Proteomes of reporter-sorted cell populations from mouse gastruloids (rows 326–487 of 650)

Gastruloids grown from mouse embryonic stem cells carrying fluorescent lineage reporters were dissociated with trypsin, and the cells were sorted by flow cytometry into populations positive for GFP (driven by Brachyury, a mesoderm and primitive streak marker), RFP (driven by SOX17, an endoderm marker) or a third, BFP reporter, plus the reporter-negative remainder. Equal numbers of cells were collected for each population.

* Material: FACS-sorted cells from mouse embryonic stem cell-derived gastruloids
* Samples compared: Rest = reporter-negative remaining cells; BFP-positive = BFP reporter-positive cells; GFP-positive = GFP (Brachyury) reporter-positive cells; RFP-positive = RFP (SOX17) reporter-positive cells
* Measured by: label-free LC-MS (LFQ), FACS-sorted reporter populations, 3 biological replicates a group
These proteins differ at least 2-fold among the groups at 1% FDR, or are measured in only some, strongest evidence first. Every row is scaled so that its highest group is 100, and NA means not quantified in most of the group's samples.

* Ect2 – Protein ECT2  Rest = NA, BFP-positive = 100, GFP-positive = 47, RFP-positive = 29
* Glud1 – Glutamate dehydrogenase 1, mitochondrial  Rest = 42, BFP-positive = 100, GFP-positive = 56, RFP-positive = 71
* Prdx6 – Peroxiredoxin-6  Rest = 45, BFP-positive = 100, GFP-positive = 56, RFP-positive = 46
* Gca – Grancalcin  Rest = 41, BFP-positive = 100, GFP-positive = 54, RFP-positive = 97
* Rab34 – Ras-related protein Rab-34  Rest = 100, BFP-positive = 38, GFP-positive = 82, RFP-positive = 62
* Zmym1 – Zinc finger, MYM domain containing 1  Rest = NA, BFP-positive = 100, GFP-positive = 33, RFP-positive = 33
* Ccnb1 – G2/mitotic-specific cyclin-B1  Rest = 41, BFP-positive = 100, GFP-positive = 57, RFP-positive = 44
* Eed – Polycomb protein EED  Rest = 53, BFP-positive = 100, GFP-positive = 55, RFP-positive = 46
* Cdk6 – Cyclin-dependent kinase 6  Rest = 88, BFP-positive = 100, GFP-positive = 77, RFP-positive = 34
* Actn1 – Alpha-actinin-1  Rest = 44, BFP-positive = 46, GFP-positive = 47, RFP-positive = 100
* Crot – Peroxisomal carnitine O-octanoyltransferase  Rest = 56, BFP-positive = 42, GFP-positive = 100, RFP-positive = 81
* Eci1 – Enoyl-CoA delta isomerase 1, mitochondrial  Rest = 46, BFP-positive = 100, GFP-positive = 65, RFP-positive = 82
* Rbm4 – RNA-binding protein 4  Rest = 100, BFP-positive = 39, GFP-positive = 74, RFP-positive = 83
* Lsr – Lipolysis-stimulated lipoprotein receptor  Rest = 75, BFP-positive = 38, GFP-positive = 77, RFP-positive = 100
* Hmgb3 – High mobility group protein B3  Rest = 100, BFP-positive = 47, GFP-positive = 95, RFP-positive = 91
* Peg3 – Paternally-expressed gene 3 protein  Rest = 47, BFP-positive = 39, GFP-positive = 68, RFP-positive = 100
* Ctbp2 – C-terminal-binding protein 2  Rest = 78, BFP-positive = 93, GFP-positive = 100, RFP-positive = 45
* Cluh – Clustered mitochondria protein homolog  Rest = 76, BFP-positive = 100, GFP-positive = 77, RFP-positive = 47
* Engase – Cytosolic endo-beta-N-acetylglucosaminidase  Rest = 43, BFP-positive = 49, GFP-positive = 57, RFP-positive = 100
* Pafah1b2 – Platelet-activating factor acetylhydrolase IB subunit alpha2  Rest = 100, BFP-positive = 33, GFP-positive = 77, RFP-positive = 89
* Rtn3 – Reticulon-3  Rest = 100, BFP-positive = 41, GFP-positive = 68, RFP-positive = 59
* Rps28 – Small ribosomal subunit protein eS28  Rest = 100, BFP-positive = 100, GFP-positive = 55, RFP-positive = 32
* Wdr76 – WD repeat-containing protein 76  Rest = 85, BFP-positive = 100, GFP-positive = 67, RFP-positive = 39
* Esd – S-formylglutathione hydrolase  Rest = 75, BFP-positive = 48, GFP-positive = 91, RFP-positive = 100
* Txndc5 – Thioredoxin domain-containing protein 5  Rest = 87, BFP-positive = 49, GFP-positive = 75, RFP-positive = 100
* Kif23 – Kinesin-like protein KIF23  Rest = 37, BFP-positive = 100, GFP-positive = 44, RFP-positive = 62
* Psme2 – Proteasome activator complex subunit 2  Rest = 48, BFP-positive = 73, GFP-positive = 100, RFP-positive = 77
* Sccpdh – Saccharopine dehydrogenase-like oxidoreductase  Rest = 50, BFP-positive = 71, GFP-positive = 43, RFP-positive = 100
* Ppt2 – Lysosomal thioesterase PPT2  Rest = 61, BFP-positive = 35, GFP-positive = 82, RFP-positive = 100
* Ncstn – Nicastrin  Rest = 67, BFP-positive = 37, GFP-positive = 58, RFP-positive = 100
* Rbm38/Rbm24 – RNA-binding protein 38  Rest = 86, BFP-positive = 100, GFP-positive = 56, RFP-positive = 38
* Ubr7 – Putative E3 ubiquitin-protein ligase UBR7  Rest = 100, BFP-positive = 70, GFP-positive = 90, RFP-positive = 46
* Smarcad1 – SWI/SNF-related matrix-associated actin-dependent regulator of chromatin subfamily A containing DEAD/H box 1  Rest = 48, BFP-positive = 100, GFP-positive = 50, RFP-positive = 54
* Hm13 – Signal peptide peptidase  Rest = 52, BFP-positive = 35, GFP-positive = 57, RFP-positive = 100
* Pcyox1 – Prenylcysteine oxidase 1  Rest = 60, BFP-positive = 44, GFP-positive = 69, RFP-positive = 100
* Map2k6 – Dual specificity mitogen-activated protein kinase kinase 6  Rest = 100, BFP-positive = 36, GFP-positive = 72, RFP-positive = 84
* Vrtn – Vertnin  Rest = 46, BFP-positive = 31, GFP-positive = 90, RFP-positive = 100
* Plcb3 – 1-phosphatidylinositol 4,5-bisphosphate phosphodiesterase beta-3  Rest = 32, BFP-positive = 100, GFP-positive = 33, RFP-positive = 67
* Poglut2 – Protein O-glucosyltransferase 2  Rest = 100, BFP-positive = 43, GFP-positive = 93, RFP-positive = 76
* Vwa5a – von Willebrand factor A domain-containing protein 5A  Rest = 43, BFP-positive = 49, GFP-positive = 73, RFP-positive = 100
* Suz12 – Polycomb protein Suz12  Rest = 53, BFP-positive = 100, GFP-positive = 48, RFP-positive = 52
* Ppp3ca – Protein phosphatase 3 catalytic subunit alpha  Rest = 71, BFP-positive = 34, GFP-positive = 69, RFP-positive = 100
* Fah – Fumarylacetoacetase  Rest = 64, BFP-positive = 43, GFP-positive = 100, RFP-positive = 73
* Sod1 – Superoxide dismutase [Cu-Zn]  Rest = 55, BFP-positive = 100, GFP-positive = 44, RFP-positive = 44
* Znf219 – Zinc finger protein 219  Rest = 82, BFP-positive = 100, GFP-positive = 58, RFP-positive = 43
* Sh3pxd2b – SH3 and PX domain-containing protein 2B  Rest = 58, BFP-positive = NA, GFP-positive = 38, RFP-positive = 100
* Nxn – Nucleoredoxin  Rest = 96, BFP-positive = 44, GFP-positive = 100, RFP-positive = 67
* Irf2bpl – Probable E3 ubiquitin-protein ligase IRF2BPL  Rest = 54, BFP-positive = 100, GFP-positive = 41, RFP-positive = 45
* Crlf3 – Cytokine receptor-like factor 3  Rest = 42, BFP-positive = 100, GFP-positive = 44, RFP-positive = 48
* Ilk – Scaffold protein ILK  Rest = 66, BFP-positive = 41, GFP-positive = 82, RFP-positive = 100
* Syk – Tyrosine-protein kinase SYK  Rest = 45, BFP-positive = 100, GFP-positive = 67, RFP-positive = 40
* Nectin2 – Nectin-2  Rest = 49, BFP-positive = 75, GFP-positive = 37, RFP-positive = 100
* Hspe1 – 10 kDa heat shock protein, mitochondrial  Rest = 86, BFP-positive = 100, GFP-positive = 74, RFP-positive = 36
* Iqgap2 – Ras GTPase-activating-like protein IQGAP2  Rest = 81, BFP-positive = 47, GFP-positive = 69, RFP-positive = 100
* Hells – Lymphocyte-specific helicase  Rest = 71, BFP-positive = 100, GFP-positive = 57, RFP-positive = 50
* Rps4l – 40S ribosomal protein S4  Rest = 48, BFP-positive = 100, GFP-positive = 49, RFP-positive = 49
* Acad10 – Acyl-CoA dehydrogenase family member 10  Rest = 38, BFP-positive = 43, GFP-positive = 72, RFP-positive = 100
* Rbp1 – Retinol-binding protein 1  Rest = 41, BFP-positive = 57, GFP-positive = 100, RFP-positive = 57
* Sun1 – SUN domain-containing protein 1  Rest = 36, BFP-positive = 100, GFP-positive = 38, RFP-positive = 54
* Snrpc – U1 small nuclear ribonucleoprotein C  Rest = 60, BFP-positive = 100, GFP-positive = 52, RFP-positive = 33
* Eif2d – Eukaryotic translation initiation factor 2D  Rest = 55, BFP-positive = 100, GFP-positive = 49, RFP-positive = 49
* Ddah1 – N(G),N(G)-dimethylarginine dimethylaminohydrolase 1  Rest = 94, BFP-positive = 42, GFP-positive = 78, RFP-positive = 100
* Zmynd8 – Protein kinase C-binding protein 1  Rest = 94, BFP-positive = 49, GFP-positive = 100, RFP-positive = 61
* Nfrkb – Nuclear factor related to kappa-B-binding protein  Rest = 46, BFP-positive = 100, GFP-positive = 42, RFP-positive = 39
* Ubap2 – Ubiquitin-associated protein 2  Rest = 84, BFP-positive = 100, GFP-positive = 72, RFP-positive = 50
* Tpp1 – Tripeptidyl-peptidase 1  Rest = 41, BFP-positive = 50, GFP-positive = 63, RFP-positive = 100
* Irgm1 – Immunity-related GTPase family M protein 1  Rest = NA, BFP-positive = 100, GFP-positive = 37, RFP-positive = NA
* Gcna – Germ cell nuclear acidic protein  Rest = NA, BFP-positive = 100, GFP-positive = 27, RFP-positive = NA
* Map7d1 – MAP7 domain-containing protein 1  Rest = 100, BFP-positive = 34, GFP-positive = 78, RFP-positive = 99
* Ak4 – Adenylate kinase 4, mitochondrial  Rest = 54, BFP-positive = 100, GFP-positive = 41, RFP-positive = 53
* Pygb – Glycogen phosphorylase, brain form  Rest = 66, BFP-positive = 47, GFP-positive = 63, RFP-positive = 100
* Scml2 – Scm polycomb group protein-like 2  Rest = 45, BFP-positive = 99, GFP-positive = 100, RFP-positive = 87
* Hadha – Trifunctional enzyme subunit alpha, mitochondrial  Rest = 50, BFP-positive = 78, GFP-positive = 100, RFP-positive = 73
* Capns1 – Calpain small subunit 1  Rest = 42, BFP-positive = 42, GFP-positive = 50, RFP-positive = 100
* Zcchc3 – Zinc finger CCHC domain-containing protein 3  Rest = 100, BFP-positive = 48, GFP-positive = 78, RFP-positive = 66
* Echdc2 – Enoyl-CoA hydratase domain-containing protein 2, mitochondrial  Rest = 40, BFP-positive = 100, GFP-positive = 64, RFP-positive = 53
* Fhl3 – Four and a half LIM domains protein 3  Rest = 100, BFP-positive = 84, GFP-positive = 74, RFP-positive = 42
* Mtarc2 – Mitochondrial amidoxime reducing component 2  Rest = 42, BFP-positive = 44, GFP-positive = 45, RFP-positive = 100
* Dhrs13 – Dehydrogenase/reductase SDR family member 13  Rest = 100, BFP-positive = 44, GFP-positive = 95, RFP-positive = 98
* Sgpl1 – Sphingosine-1-phosphate lyase 1  Rest = 49, BFP-positive = 65, GFP-positive = 69, RFP-positive = 100
* Ldah – Lipid droplet-associated hydrolase  Rest = 100, BFP-positive = 36, GFP-positive = 82, RFP-positive = 84
* Dus3l – tRNA-dihydrouridine(47) synthase [NAD(P)(+)]-like  Rest = 46, BFP-positive = 100, GFP-positive = 59, RFP-positive = 53
* Pphln1 – Periphilin-1  Rest = 100, BFP-positive = 41, GFP-positive = 64, RFP-positive = 63
* Nucb2 – Nucleobindin-2  Rest = 90, BFP-positive = 38, GFP-positive = 66, RFP-positive = 100
* Eef1e1 – Eukaryotic translation elongation factor 1 epsilon-1  Rest = 44, BFP-positive = 100, GFP-positive = 62, RFP-positive = 72
* Kif21a – Kinesin-like protein KIF21A  Rest = NA, BFP-positive = NA, GFP-positive = 31, RFP-positive = 100
* Cpt2 – Carnitine O-palmitoyltransferase 2, mitochondrial  Rest = 82, BFP-positive = 48, GFP-positive = 93, RFP-positive = 100
* Flii – Protein flightless-1 homolog  Rest = 71, BFP-positive = 48, GFP-positive = 73, RFP-positive = 100
* Gprc5c – G-protein coupled receptor family C group 5 member C  Rest = NA, BFP-positive = NA, GFP-positive = 38, RFP-positive = 100
* Erlin2 – Erlin-2  Rest = 62, BFP-positive = 49, GFP-positive = 75, RFP-positive = 100
* Zc3hav1 – Zinc finger CCCH-type antiviral protein 1  Rest = NA, BFP-positive = 78, GFP-positive = 35, RFP-positive = 100
* Gna13 – Guanine nucleotide-binding protein subunit alpha-13  Rest = 45, BFP-positive = 100, GFP-positive = 48, RFP-positive = 68
* Deptor – DEP domain-containing mTOR-interacting protein  Rest = NA, BFP-positive = 100, GFP-positive = 30, RFP-positive = NA
* Plekhf2 – Pleckstrin homology domain-containing family F member 2  Rest = 45, BFP-positive = 100, GFP-positive = 34, RFP-positive = 34
* Acot7 – Cytosolic acyl coenzyme A thioester hydrolase  Rest = 77, BFP-positive = 58, GFP-positive = 100, RFP-positive = 44
* Rab8b – Ras-related protein Rab-8B  Rest = 56, BFP-positive = 37, GFP-positive = 100, RFP-positive = 54
* Etnk1 – Ethanolamine kinase 1  Rest = 51, BFP-positive = 100, GFP-positive = 37, RFP-positive = 52
* Rcn1 – Reticulocalbin-1  Rest = 84, BFP-positive = 47, GFP-positive = 78, RFP-positive = 100
* Lamc1 – Laminin subunit gamma-1  Rest = 52, BFP-positive = 100, GFP-positive = 45, RFP-positive = 71
* Gusb – Beta-glucuronidase  Rest = 55, BFP-positive = 46, GFP-positive = 69, RFP-positive = 100
* Smad1 – Mothers against decapentaplegic homolog 1  Rest = 36, BFP-positive = 29, GFP-positive = 42, RFP-positive = 100
* Suv39h1 – Histone-lysine N-methyltransferase SUV39H1  Rest = 100, BFP-positive = NA, GFP-positive = 61, RFP-positive = 36
* Hexb – Beta-hexosaminidase subunit beta  Rest = 41, BFP-positive = 100, GFP-positive = 46, RFP-positive = 54
* Cul7 – Cullin-7  Rest = 65, BFP-positive = 47, GFP-positive = 84, RFP-positive = 100
* H2aj/Hist1h2ap/Hist1h2ao/… – Histone H2A.J  Rest = 27, BFP-positive = 66, GFP-positive = 100, RFP-positive = 78
* Gphn – Gephyrin  Rest = 100, BFP-positive = 42, GFP-positive = 90, RFP-positive = 60
* Tcea3 – Transcription elongation factor A protein 3  Rest = 44, BFP-positive = 100, GFP-positive = 50, RFP-positive = 36
* Tbc1d13 – TBC1 domain family member 13  Rest = 52, BFP-positive = 100, GFP-positive = 47, RFP-positive = 50
* Rps6ka1 – Ribosomal protein S6 kinase alpha-1  Rest = 41, BFP-positive = 100, GFP-positive = 57, RFP-positive = 58
* Tor1aip1 – Torsin-1A-interacting protein 1  Rest = 85, BFP-positive = 46, GFP-positive = 90, RFP-positive = 100
* Carmil1 – F-actin-uncapping protein LRRC16A  Rest = 38, BFP-positive = 42, GFP-positive = 44, RFP-positive = 100
* Tmed10 – Transmembrane emp24 domain-containing protein 10  Rest = 83, BFP-positive = 44, GFP-positive = 61, RFP-positive = 100
* Ddt – D-dopachrome decarboxylase  Rest = 46, BFP-positive = 100, GFP-positive = 61, RFP-positive = 66
* Ptms – Ptms protein  Rest = 88, BFP-positive = 42, GFP-positive = 73, RFP-positive = 100
* Casp6 – Caspase-6  Rest = 51, BFP-positive = 44, GFP-positive = 84, RFP-positive = 100
* Tuba1a – Tubulin alpha-1A chain  Rest = 45, BFP-positive = 74, GFP-positive = 100, RFP-positive = 90
* Usp48 – Ubiquitin carboxyl-terminal hydrolase 48  Rest = 49, BFP-positive = 100, GFP-positive = 46, RFP-positive = 62
* Rbm12b2/Rbm12b1 – RNA-binding protein 12B-B  Rest = 100, BFP-positive = 39, GFP-positive = 51, RFP-positive = 35
* Ehmt1 – Histone-lysine N-methyltransferase EHMT1  Rest = 100, BFP-positive = 49, GFP-positive = 82, RFP-positive = 65
* Ckap2 – Cytoskeleton-associated protein 2  Rest = 76, BFP-positive = 100, GFP-positive = 61, RFP-positive = 35
* Fpgs – Folylpolyglutamate synthase, mitochondrial  Rest = 42, BFP-positive = 100, GFP-positive = 42, RFP-positive = 49
* Ube2c – Ubiquitin-conjugating enzyme E2 C  Rest = 56, BFP-positive = 100, GFP-positive = 62, RFP-positive = 50
* Nsd1 – Histone-lysine N-methyltransferase, H3 lysine-36 specific  Rest = 42, BFP-positive = 100, GFP-positive = 42, RFP-positive = 27
* Parva – Alpha-parvin  Rest = 77, BFP-positive = 39, GFP-positive = 100, RFP-positive = 86
* Ctbp1 – C-terminal-binding protein 1  Rest = 100, BFP-positive = 47, GFP-positive = 88, RFP-positive = 77
* Paip1 – Polyadenylate-binding protein-interacting protein 1  Rest = 72, BFP-positive = 43, GFP-positive = 78, RFP-positive = 100
* Tm9sf2 – Transmembrane 9 superfamily member 2  Rest = 73, BFP-positive = 50, GFP-positive = 71, RFP-positive = 100
* Cbr4 – 3-oxoacyl-[acyl-carrier-protein] reductase  Rest = 81, BFP-positive = 39, GFP-positive = 93, RFP-positive = 100
* Fdft1 – Squalene synthase  Rest = 60, BFP-positive = 100, GFP-positive = 55, RFP-positive = 48
* Nhp2 – H/ACA ribonucleoprotein complex subunit 2  Rest = 100, BFP-positive = 72, GFP-positive = 70, RFP-positive = 49
* Lrp1 – Prolow-density lipoprotein receptor-related protein 1  Rest = 58, BFP-positive = NA, GFP-positive = 100, RFP-positive = 46
* Akr1b8 – Aldose reductase-related protein 2  Rest = NA, BFP-positive = 100, GFP-positive = 26, RFP-positive = NA
* Dsp – Desmoplakin  Rest = 25, BFP-positive = 32, GFP-positive = 28, RFP-positive = 100
* Hint1 – Adenosine 5'-monophosphoramidase HINT1  Rest = 49, BFP-positive = 100, GFP-positive = 84, RFP-positive = 57
* Hspbap1 – HSPB1-associated protein 1  Rest = 54, BFP-positive = 100, GFP-positive = 55, RFP-positive = 47
* Cthrc1 – Collagen triple helix repeat-containing protein 1  Rest = NA, BFP-positive = 37, GFP-positive = 44, RFP-positive = 100
* Pofut2 – GDP-fucose protein O-fucosyltransferase 2  Rest = 43, BFP-positive = 47, GFP-positive = 74, RFP-positive = 100
* Maged2 – Melanoma-associated antigen D1  Rest = 55, BFP-positive = 44, GFP-positive = 77, RFP-positive = 100
* Gpx2 – Glutathione peroxidase 2  Rest = NA, BFP-positive = 42, GFP-positive = NA, RFP-positive = 100
* Tor3a – Torsin-3A  Rest = 54, BFP-positive = 36, GFP-positive = 100, RFP-positive = 37
* Pm20d1 – N-fatty-acyl-amino acid synthase/hydrolase PM20D1  Rest = 68, BFP-positive = 45, GFP-positive = 74, RFP-positive = 100
* Rcn2 – Reticulocalbin-2  Rest = 100, BFP-positive = 28, GFP-positive = 83, RFP-positive = 58
* Limk2 – LIM domain kinase 2  Rest = NA, BFP-positive = 36, GFP-positive = 100, RFP-positive = 76
* Hadh – Hydroxyacyl-coenzyme A dehydrogenase, mitochondrial  Rest = 49, BFP-positive = 100, GFP-positive = 73, RFP-positive = 86
* Rexo2 – Oligoribonuclease, mitochondrial  Rest = 90, BFP-positive = 100, GFP-positive = 70, RFP-positive = 48
* Trim32 – E3 ubiquitin-protein ligase TRIM32  Rest = 97, BFP-positive = 44, GFP-positive = 100, RFP-positive = 97
* Erap1 – Endoplasmic reticulum aminopeptidase 1  Rest = NA, BFP-positive = 44, GFP-positive = 100, RFP-positive = 91
* Prkcd – Protein kinase C delta type  Rest = 59, BFP-positive = 37, GFP-positive = 72, RFP-positive = 100
* Acot13 – Acyl-coenzyme A thioesterase 13  Rest = NA, BFP-positive = 100, GFP-positive = 45, RFP-positive = 73
* Hk1 – Hexokinase-1  Rest = 53, BFP-positive = 100, GFP-positive = 45, RFP-positive = 64
* Ttk – Dual specificity protein kinase TTK  Rest = 49, BFP-positive = 100, GFP-positive = 58, RFP-positive = 41
* Cdc16 – Cell division cycle protein 16 homolog  Rest = 100, BFP-positive = 50, GFP-positive = 82, RFP-positive = 77
* Lrp2 – Low-density lipoprotein receptor-related protein 2  Rest = 77, BFP-positive = 67, GFP-positive = 48, RFP-positive = 100
* Plod3 – Multifunctional procollagen lysine hydroxylase and glycosyltransferase LH3  Rest = 64, BFP-positive = 50, GFP-positive = 62, RFP-positive = 100
* Vamp8 – Vesicle-associated membrane protein 8  Rest = 32, BFP-positive = 36, GFP-positive = 39, RFP-positive = 100
* Ehhadh – Peroxisomal bifunctional enzyme  Rest = NA, BFP-positive = 100, GFP-positive = 38, RFP-positive = 52
* Dcun1d1 – DCN1-like protein 1  Rest = 100, BFP-positive = 45, GFP-positive = 70, RFP-positive = 92
* Sox3 – Transcription factor SOX-3  Rest = 100, BFP-positive = NA, GFP-positive = 43, RFP-positive = NA
* Sox2 – Transcription factor SOX-2  Rest = 92, BFP-positive = 100, GFP-positive = 49, RFP-positive = NA
* Magt1 – Dolichyl-diphosphooligosaccharide--protein glycosyltransferase subunit MAGT1  Rest = 67, BFP-positive = 46, GFP-positive = 73, RFP-positive = 100
* Purb – Transcriptional regulator protein Pur-beta  Rest = 100, BFP-positive = 44, GFP-positive = 71, RFP-positive = 88
* Acsf2 – Medium-chain acyl-CoA ligase ACSF2, mitochondrial  Rest = 48, BFP-positive = 100, GFP-positive = 63, RFP-positive = 75